Protein levels in primary human kidney tubular epithelial cells with and without TGF-β treatment

Tubular epithelial cells were isolated from the normal portion of kidneys removed for renal cell carcinoma, sorted for the proximal tubule water channel aquaporin-1, and grown for a few passages. They were then exposed to recombinant transforming growth factor β (TGF-β) for 48 hours as a cell model of kidney fibrosis, or left untreated. TGF-β is the main profibrotic cytokine in the kidney and drives tubular cells toward a mesenchymal-like, matrix-producing state. The two treated groups received the same cytokine (the study describes a single dose of 2 ng/mL) and are compared with the untreated cells.

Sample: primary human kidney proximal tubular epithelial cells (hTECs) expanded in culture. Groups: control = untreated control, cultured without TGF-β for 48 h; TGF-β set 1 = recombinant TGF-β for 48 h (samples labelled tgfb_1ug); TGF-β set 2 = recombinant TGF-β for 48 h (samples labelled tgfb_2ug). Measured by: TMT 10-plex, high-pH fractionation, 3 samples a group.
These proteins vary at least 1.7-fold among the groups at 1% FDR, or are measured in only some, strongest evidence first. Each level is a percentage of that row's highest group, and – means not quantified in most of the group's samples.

CLDN11: control = 100, TGF-β set 1 = 52, TGF-β set 2 = 54; SLCO2A1: control = 54, TGF-β set 1 = 100, TGF-β set 2 = 98; TGFBI: control = 54, TGF-β set 1 = 98, TGF-β set 2 = 100; ACAN: control = 100, TGF-β set 1 = 49, TGF-β set 2 = 50; CNN1: control = 55, TGF-β set 1 = 98, TGF-β set 2 = 100; FLRT2: control = 53, TGF-β set 1 = 100, TGF-β set 2 = 98; CACHD1: control = 56, TGF-β set 1 = 96, TGF-β set 2 = 100; NOX4: control = 55, TGF-β set 1 = 100, TGF-β set 2 = 99; GATM: control = 57, TGF-β set 1 = 100, TGF-β set 2 = 97.

Well-known TGF-β response genes reach about twice the control level in both treated groups, including TGFBI, the reactive-oxygen-producing oxidase NOX4 and the smooth-muscle protein calponin-1 (CNN1). This fits a shift toward a myofibroblast-like, profibrotic state. Claudin-11 and aggrecan are instead highest in untreated cells, and the two treated groups are nearly indistinguishable from each other.